Proteome of human embryonic stem cell-derived hepatic progenitors and immature hepatocytes carrying wild-type or mutant HNF4A (rows 1–477 of 1908)

Human embryonic stem cells were edited with CRISPR-Cas9 nickases to delete the exon encoding the DNA-binding domain of HNF4A, or to introduce two point mutations (K365R, D367A) in its C-terminal SUMOylation consensus motif. Wild-type and mutant lines were then differentiated stepwise towards liver, and whole-cell proteomes were taken at day 9 (hepatic progenitors, or hepatoblasts) and day 16 (immature hepatocyte-like cells). HNF4A is a nuclear receptor transcription factor central to hepatocyte specification and to liver metabolic gene expression.

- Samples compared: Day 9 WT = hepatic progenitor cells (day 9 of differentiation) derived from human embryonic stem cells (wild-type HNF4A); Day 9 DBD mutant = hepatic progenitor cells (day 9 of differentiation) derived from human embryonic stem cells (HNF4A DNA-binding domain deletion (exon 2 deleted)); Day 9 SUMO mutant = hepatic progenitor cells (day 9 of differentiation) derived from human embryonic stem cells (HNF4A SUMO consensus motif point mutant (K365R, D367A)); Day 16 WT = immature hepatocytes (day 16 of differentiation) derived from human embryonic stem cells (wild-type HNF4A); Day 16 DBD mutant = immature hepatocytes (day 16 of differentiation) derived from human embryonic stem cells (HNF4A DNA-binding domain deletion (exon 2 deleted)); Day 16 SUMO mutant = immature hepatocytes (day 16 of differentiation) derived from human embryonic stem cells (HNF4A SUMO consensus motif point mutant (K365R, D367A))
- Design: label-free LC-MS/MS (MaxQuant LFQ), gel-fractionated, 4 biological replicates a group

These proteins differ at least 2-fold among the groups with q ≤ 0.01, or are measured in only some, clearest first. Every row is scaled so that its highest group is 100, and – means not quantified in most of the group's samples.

Symbol	Day 9 WT	Day 9 DBD mutant	Day 9 SUMO mutant	Day 16 WT	Day 16 DBD mutant	Day 16 SUMO mutant
ANXA1	3	<1	<1	62	100	67
CPS1	<1	<1	<1	100	<1	65
LRP2	100	<1	38	3	<1	1
HMOX1	19	<1	14	100	80	41
GLDC	66	<1	44	100	<1	25
LCP1	49	2	31	100	8	71
ASNS	<1	6	2	38	100	29
FN1	25	1	13	72	44	100
FLNC	4	5	9	61	92	100
PCK2	4	<1	–	100	29	45
HMGCS2	86	<1	100	60	–	37
ANPEP	8	–	3	100	<1	16
KIF1A	4	42	16	34	100	49
HSPG2	42	2	14	55	100	68
GLG1	24	100	41	5	1	–
HMGCS1	93	7	100	2	<1	1
HSDL2	28	3	22	100	12	42
CAT	77	10	24	100	4	21
TFRC	12	6	10	100	78	47
HLA-A	23	5	13	100	3	27
HSD17B11	8	<1	2	100	4	32
ACOT1/ACOT2	20	2	9	100	8	71
GLUD1	70	9	44	100	12	40
ITGA2	3	30	–	51	57	100
PSAT1	9	17	13	69	100	59
NPC1	11	5	11	100	31	59
AKR1D1	100	2	83	14	33	14
CRMP1	12	100	28	2	77	11
PLIN2	21	4	13	100	17	81
ACOX1	26	2	20	100	4	46
ACAA1	43	8	29	100	13	57
XPO5	37	100	3	1	2	1
ELP1	56	100	68	2	2	–
REEP6	92	12	100	65	8	41
WARS1	8	13	12	35	100	30
SLC2A3	72	100	85	10	37	20
CDK6	43	100	56	3	22	13
SLC19A3	3	–	6	100	8	47
PC	100	3	27	86	–	25
MFGE8	39	9	17	100	11	81
IGSF1	100	–	33	14	–	4
DNMBP	27	100	44	–	14	3
ACOT9	9	6	7	100	42	70
SLC17A5	2	–	2	100	12	23
P4HA1	100	12	87	69	14	37
SMARCC1	46	100	24	1	6	5
PALM2AKAP2	25	3	15	100	36	56
ACADSB	100	27	78	85	11	34
MANBA	20	16	11	83	71	100
CTSB	22	9	24	100	15	82
CUBN	100	–	85	19	–	4
NDRG2	69	38	100	4	3	8
ASAH1	10	15	13	100	45	81
FTL	21	10	25	100	12	96
APOE	100	34	49	82	13	60
FADS2	100	43	84	11	–	6
CNN1	–	–	2	35	3	100
ALDH1B1	7	7	4	39	19	100
LGALS3	50	10	29	100	70	95
TAGLN	12	17	17	52	59	100
DYSF	11	1	26	52	7	100
SOD2	24	12	21	100	29	61
LAMA5	21	4	13	100	70	82
GATM	100	12	60	74	8	21
DPYSL3	14	38	22	52	47	100
CRABP2	58	100	48	–	12	7
RPL9	77	67	100	7	20	25
EGFR	21	–	15	100	4	38
MYO1C	5	51	11	39	100	60
SERPINB6	14	32	27	79	80	100
ANXA4	22	25	15	100	70	79
NAGLU	17	20	3	100	33	68
GTF3C1	42	100	60	3	14	16
AK3	15	7	11	100	29	29
UGP2	31	17	14	90	73	100
COLEC12	40	100	36	5	22	12
CSRP2	3	13	7	38	48	100
RPL21	87	72	100	7	18	15
AKR1B10	54	–	100	24	12	21
MYO6	61	100	82	20	3	4
FKBP11	100	9	50	62	18	21
GTF2I	7	100	7	1	3	3
CARMIL1	27	100	43	6	75	23
SPTBN2	47	65	100	6	23	20
PVR	6	13	7	100	76	77
ASRGL1	16	33	27	100	87	80
PAPSS1	28	100	44	15	63	21
UGT3A2	6	100	44	–	2	1
STOM	9	–	–	100	16	28
ACO1	100	78	99	19	15	24
SCARB2	16	20	18	100	47	80
TAGLN2	13	42	23	61	63	100
ETFA	56	16	49	100	24	65
GARS1	18	24	20	55	100	59
ALDH6A1	92	22	75	100	19	55
SYMPK	68	100	70	74	8	41
LGALS3BP	5	–	–	100	5	39
EPB41L1	7	100	31	26	91	59
ARL8B	18	24	19	100	54	95
S100A14	37	8	21	100	44	57
LIN28A	77	100	92	16	51	22
RAB6B	12	33	11	84	100	65
NASP	73	100	29	14	30	15
ITGA3	27	20	7	100	28	69
DPP4	19	25	26	99	65	100
PODXL	55	100	51	13	23	13
TPM2	10	8	4	53	28	100
CD63	15	22	17	100	41	77
PON2	32	16	34	100	18	71
STBD1	19	–	13	100	21	54
BCR	30	100	59	4	3	6
FASN	86	39	100	20	22	23
GNS	19	17	21	100	34	90
GGT1/GGT3P/GGT2P	6	11	10	100	8	35
LAMP1	13	12	13	100	33	71
TMEM106B	18	28	11	100	96	84
SLC4A7	–	5	–	33	100	22
FAM151A	100	–	74	26	–	8
SLC39A14	100	10	67	37	13	18
CLIP1	32	17	32	100	95	85
NEU1	42	16	34	100	34	76
TUBB2B	31	100	52	15	61	31
GBA1	11	18	11	100	45	81
RPL7	86	66	100	11	25	28
MTTP	100	–	73	21	–	14
ALDH5A1	75	18	72	100	13	54
RPL35	90	67	100	10	22	26
SDCBP	100	75	94	15	21	22
RPL13	100	66	94	12	21	26
PKM	42	100	70	20	61	28
RPL18	100	64	73	11	21	20
CAMSAP3	55	26	100	5	–	7
RPL35A	69	65	100	14	24	30
AKR1C2	3	2	5	6	100	12
ENPEP	43	21	37	100	6	39
HSD17B4	81	21	56	100	22	53
GLB1	27	19	22	100	48	82
PRCP	32	20	25	100	46	82
ETFB	63	19	52	100	27	66
CRABP1	100	52	18	–	11	9
CLN3	14	10	9	100	22	45
MAN2B1	29	25	22	100	58	97
BCL9	9	100	22	9	10	19
PFAS	60	100	60	23	25	14
RPS23	55	49	100	12	20	25
TPM4	24	26	16	69	83	100
GOLGA2	100	40	14	4	9	4
PEPD	100	25	66	36	17	26
COTL1	14	14	24	58	39	100
GLUL	42	54	100	35	10	32
RPL18A	90	74	100	9	22	27
SLC35F6	7	7	12	100	50	71
CTSD	31	25	22	100	49	87
SGSH	22	26	12	100	60	91
LAMC1	53	16	27	100	54	58
GSTA2	31	17	30	100	34	65
CPD	52	20	43	100	35	70
MICAL1	66	100	38	8	18	29
HSPA9	38	23	30	100	67	67
ACADS	60	17	47	100	23	79
EPS8L2	20	17	25	51	100	54
NNT	24	20	21	100	45	62
RPL7A	91	70	100	11	25	25
H4C1	65	100	60	17	28	25
PAPSS2	12	13	20	100	93	63
ALDH1A1	27	19	40	50	100	43
PLBD2	6	7	7	100	27	70
SLC12A2	32	63	15	25	100	19
RAB7A	34	19	28	100	45	82
ABCB6	20	19	31	100	62	55
PBRM1	47	100	36	8	16	35
MAT1A	9	–	–	100	–	9
SLC25A20	81	21	59	100	22	61
SLC1A5	–	12	–	46	100	29
GSTK1	54	22	62	100	19	65
COLGALT1	77	16	100	66	25	42
PROM1	25	32	42	100	19	68
RRM2B	18	22	21	19	100	22
ACOT13	40	20	36	100	33	79
ANK3	45	100	62	23	55	45
SDHA	49	30	44	100	17	55
ARL8A	20	40	30	99	76	100
DHX9	83	100	71	11	12	14
LAMA1	82	19	32	100	41	59
ECI2	36	6	27	100	8	42
FTCD	100	–	86	22	–	12
DAG1	100	35	85	73	18	55
EPB41L2	31	100	38	13	46	27
S100A6	16	9	–	100	63	–
HEXA	29	35	25	100	61	87
RPS16	77	70	100	20	30	35
TPP2	92	100	72	9	13	10
ALDOC	100	15	73	20	19	20
RAB27A	–	7	14	100	26	29
RNF40	28	100	4	–	–	–
LRP1	96	22	75	100	27	83
HDHD3	81	25	73	100	24	94
ABCB10	58	11	37	100	20	45
VCAN	100	25	34	36	19	39
SHMT2	24	21	23	100	56	83
TBCD	90	100	14	6	13	11
ECI1	53	20	46	100	67	84
GPX2	–	55	19	8	100	17
ITGAV	24	27	9	46	28	100
GLIPR2	22	100	53	16	36	32
SLC12A9	24	19	25	100	59	69
RPL26/RPL26L1	84	66	100	5	25	32
GPRC5B	37	100	68	10	16	–
AMACR	59	13	35	100	–	47
RPS13	77	69	100	18	32	32
VDAC1	42	17	32	100	32	40
TMEM65	36	14	43	100	26	83
RPS14	86	76	100	19	32	36
HEXB	22	30	27	100	59	81
PYCR1	44	22	48	83	51	100
CCT3	37	100	87	29	85	40
ACADVL	67	25	48	100	22	57
ISCA1	100	18	80	27	12	23
RPL17	73	51	100	7	17	17
DPP7	13	35	26	94	85	100
STAT3	12	–	–	100	48	67
ACSS3	22	22	29	100	33	84
AKR1C1	–	–	8	12	100	8
GLS	29	23	40	100	40	96
RPS4X/RPS4Y1	89	64	100	19	31	31
STX12	33	15	24	100	33	69
RPL8	76	65	100	9	20	25
RPS2	77	67	100	18	29	30
GYS1	65	54	100	14	18	21
DUSP9	80	27	100	8	–	8
RPS24	74	72	100	14	28	32
RPL10	78	63	100	16	27	27
LONP1	35	27	31	100	60	81
KRT18	19	14	29	62	100	67
SERPINB1	32	26	30	100	55	76
HINT2	29	22	22	100	81	87
CSNK2A2	52	100	97	9	47	19
ERMP1	26	19	21	100	45	44
SRXN1	19	17	28	33	100	27
CRYM	48	86	100	24	36	57
PACSIN2	56	25	53	100	96	93
MYL12A/MYL12B	13	13	15	100	53	66
RPS3A	91	73	100	21	33	33
TMEM256	43	15	19	100	22	65
RPL11	100	86	99	20	40	42
SPNS1	25	24	24	100	50	75
TXNRD1	28	27	43	44	100	52
AKAP12	26	62	56	100	64	88
COX5A	45	17	28	100	55	56
RPS10	69	67	100	21	27	26
FLNA	28	37	39	75	59	100
SLC29A3	18	15	27	100	25	57
RAB17	42	77	100	98	23	85
CAPN2	28	45	31	69	99	100
MSMO1	100	11	81	30	–	16
CCT6A	29	100	80	27	78	35
GALM	99	37	100	57	23	45
SIAE	20	–	21	100	15	63
RPL14	94	59	100	9	23	24
UPF1	80	100	40	14	41	36
RPS9	92	75	100	21	35	35
CHMP4B	18	25	18	44	100	73
RPL23A	76	61	100	15	27	28
USP7	64	100	28	13	25	19
SRP14	50	100	68	23	43	38
RPL27	61	60	100	13	29	29
ECE1	28	12	11	67	27	100
PAWR	21	28	27	70	70	100
ABAT	71	–	35	100	–	20
COL18A1	24	16	30	73	43	100
SULT1A3	100	–	49	25	–	8
TUBB4A	60	31	100	22	18	45
ECH1	56	24	38	100	32	60
SLC38A7	19	28	25	100	41	68
UCHL1	16	56	36	16	100	19
FTH1	22	24	22	75	36	100
CCT7	31	100	78	28	86	37
PARP1	27	100	24	9	10	11
ITGB6	–	–	–	36	16	100
CTSA	22	23	29	100	44	83
SIDT2	49	–	39	100	16	36
EPHX2	100	19	61	52	–	30
RTN4	25	31	33	93	82	100
FLNB	36	31	51	100	54	98
ALDH2	76	43	81	100	27	58
TCP1	28	100	74	27	92	36
MAP1B	26	54	28	29	100	52
ACAA2	42	26	28	100	37	68
RPL13A	94	71	100	14	31	30
ATP5F1D	44	18	20	100	39	63
STARD3NL	26	49	30	100	98	89
PI4K2A	15	7	5	100	35	73
RPL6	100	77	96	18	28	24
LAMP2	9	19	20	100	26	64
IDH2	24	27	26	87	49	100
RPS25	76	63	100	18	29	32
RPS18	88	72	100	21	34	36
G6PD	25	26	34	28	100	47
TUBB3	23	100	52	30	63	61
NCSTN	26	27	26	98	60	100
TMEM192	23	16	14	100	38	69
HSPD1	56	27	40	100	49	61
LAMTOR1	25	28	22	100	63	73
GPX4	100	62	99	68	22	56
GSTM2	57	100	76	20	42	32
PEA15	20	21	14	43	100	64
FAU	86	63	100	18	32	36
SLC44A2	20	56	19	31	100	46
AK2	59	25	45	100	41	84
AGA	31	31	18	100	95	94
CTH	21	24	31	62	100	46
TNFAIP8	11	15	11	41	37	100
TIGAR	37	79	43	23	100	31
GNAS	23	34	23	99	78	100
CRAT	57	13	44	100	15	65
BLVRB	21	39	41	49	100	53
YARS1	28	45	39	63	100	60
ACAT2	93	64	100	27	40	35
ATXN7L3B	72	100	72	18	25	21
BIN1	86	27	100	58	26	57
ITGB1	27	29	25	94	52	100
ISYNA1	36	86	15	31	100	44
PGRMC2	29	18	32	100	86	44
CEMIP2	34	30	26	100	81	70
PDXDC1	100	32	71	38	28	36
SF3B1	61	100	55	17	22	25
EIF5B	67	91	100	11	48	23
COPA	92	70	100	23	30	20
SERPINB9	97	95	100	26	41	42
RPS15A	84	74	100	19	27	40
MAP2K6	50	100	75	21	22	16
ATP2B4	35	49	30	88	69	100
SPINT1	31	13	17	73	22	100
CLCN7	–	16	10	100	96	37
RPL28	100	62	76	13	31	30
DHRS1	100	28	59	90	23	67
CCT8	36	100	84	35	94	45
HMGCL	58	22	36	100	33	69
RPL4	100	83	98	16	38	27
H2AC14/H2AC12/H2AJ/…	64	100	76	23	28	29
SART3	55	100	33	27	42	40
ACAT1	45	24	40	100	31	57
LARS1	64	100	33	22	54	32
CAND1	80	100	45	30	41	41
ABCE1	72	100	84	22	28	33
TRIM28	49	100	51	28	56	50
HPDL	59	20	25	100	30	17
HNRNPH1	77	100	89	24	36	38
ACSL1	30	–	17	100	26	86
SERPINH1	64	39	100	44	32	27
DCTPP1	40	66	20	40	100	49
RPL31	100	78	88	20	23	33
FDX1	74	32	57	100	20	73
PNP	100	27	58	48	26	42
H3-3A/H3C1/H3-4/…	58	100	53	17	24	24
RPL24	100	79	95	20	37	51
GUSB	42	43	21	100	67	89
RAB10	29	28	34	100	73	82
RPLP0/RPLP0P6	85	61	100	24	57	37
ATP5PD	55	23	38	100	44	72
STXBP2	31	39	34	100	66	93
CCT2	35	100	82	34	85	40
GM2A	37	39	21	100	65	87
CCT5	37	100	85	36	88	45
SUPT16H	49	100	33	–	16	–
CCT4	31	100	86	32	97	41
RAB5B	25	13	30	100	67	32
FUCA1	20	16	–	100	32	83
SCARB1	12	–	12	100	–	18
UBE4A	100	52	32	10	6	10
POP1	20	100	14	7	10	5
NID1	23	–	–	100	–	40
SLC12A4	13	23	24	66	100	45
BPNT2	92	56	100	19	24	24
ITGA1	–	–	–	100	12	83
AASS	100	49	74	68	27	50
UQCRC2	42	24	38	100	47	63
B4GALT4	97	12	100	41	–	19
RPS11	80	65	100	24	36	38
PDCD4	20	100	16	14	26	19
PSAP	13	10	8	100	31	64
DLAT	53	28	48	100	38	61
FLOT2	24	29	21	100	41	51
SLC7A1	–	–	–	24	100	19
MCCC2	54	18	36	100	35	60
MGST1	24	21	26	100	43	28
RPS7	83	67	100	27	39	39
GHITM	28	21	19	100	88	47
GYG1	24	21	21	100	80	94
CASK	22	42	30	69	80	100
ETHE1	38	15	17	100	23	53
ATP5F1A	57	31	45	100	44	67
CYB5R1	26	24	35	84	54	100
RALB	20	37	30	100	67	50
HPGD	32	39	26	99	31	100
HADH	65	27	42	100	25	54
SARS1	27	36	33	49	100	58
H2BC14/H2BC15/H2BC9/…	73	100	75	28	43	47
IGSF3	93	25	30	100	20	61
RPL12	100	77	91	18	27	32
LRRFIP1	39	65	22	57	100	56
VAT1	26	29	31	100	68	93
ACTC1/ACTA2/ACTG2	30	25	27	68	32	100
CYP51A1	100	19	76	58	28	42
PRDX3	32	24	35	100	28	68
LRPAP1	100	27	75	44	27	31
RPL3	100	77	93	26	36	32
SUCLG2	42	26	38	100	31	57
BTAF1	46	100	64	13	44	29
CYB5A	36	20	24	100	22	51
CAD	67	100	77	33	69	45
PITRM1	53	20	34	100	35	77
PPIF	42	25	33	100	46	51
RPS6	88	57	100	11	24	22
ACO2	75	36	68	100	34	74
RAB9A	30	32	28	100	70	99
RPL23	87	63	100	21	39	33
TKFC	55	100	50	24	62	34
AIFM1	49	30	45	100	31	64
P4HA2	29	19	21	100	23	65
SKIC2	87	87	100	32	–	17
MCC	43	100	92	–	15	–
CAPG	47	29	35	68	100	95
HPRT1	30	51	51	27	100	16
RPL32	100	77	97	19	30	35
LAMB1	77	29	52	100	69	61
CS	32	25	28	100	62	82
SLK	31	54	31	44	100	50
CLUH	100	39	86	62	29	38
MAP1A	44	69	100	27	83	35
FABP1	98	–	52	100	–	29
SDHC	40	15	42	100	14	55
CIAPIN1	81	100	88	40	35	41
RPL15	84	74	100	21	35	28
HNRNPM	83	100	73	26	48	52
LSS	92	39	81	100	34	97
CNN2	27	43	35	61	65	100
ABCC4	29	83	55	65	100	61
PLA2G15	–	21	–	91	58	100
PCTP	68	85	100	27	31	27
HYOU1	100	39	49	33	25	27
GFPT1	39	35	46	42	100	53
IGF2R	43	32	44	100	59	70
ACP2	44	42	33	100	33	85
OAT	72	26	60	100	22	51
SOD1	20	30	22	100	86	79
H1-5	100	56	91	26	37	41
CSNK2A1	49	100	72	26	52	28
ACSL3	66	22	50	56	100	59
ATP7B	49	–	29	100	20	46
HSPB1	28	21	21	63	43	100
LAMTOR2	21	27	27	100	52	73
CKB	29	100	60	51	73	50
GCLM	24	19	36	44	100	39
OGDH	71	34	60	100	41	73
TMBIM1	19	–	18	100	49	40
OCIAD2	32	52	27	100	19	71
FARP1	43	100	26	14	38	27
CYB5R3	80	39	77	100	30	76
RBM4/RBM4B	58	100	64	25	35	45
RPL5	79	65	100	24	40	36
NSDHL	93	40	77	100	29	61
VPS13A	100	37	86	72	25	51
CTDP1	46	100	13	–	20	–
IDUA	26	34	36	65	62	100
DHCR24	90	17	100	60	21	19
PLOD1	83	35	100	71	34	72
DHCR7	96	44	100	66	29	28
TXNDC5	77	22	67	100	40	73
TPP1	31	37	24	100	44	94
GTF2F1	43	100	54	16	52	36
RAB32	18	10	12	100	30	32
PLS3	36	40	56	82	100	85
RRAGB	32	36	34	88	76	100
SCAMP2	44	25	39	100	41	73
ABCA1	32	25	46	100	–	63
PGM1	69	100	98	36	58	50

Liver metabolic enzymes such as CPS1, HMGCS2 and GLDC are at or near the detection floor in the DNA-binding-domain mutant at both stages, and PCK2 is at day 9. In contrast, HMGCS1 and AKR1D1 are high at day 9 in wild-type and SUMO-mutant cells and drop by day 16. Each genotype comes from a single edited clone, so some differences between lines may reflect clonal variation and not HNF4A function alone.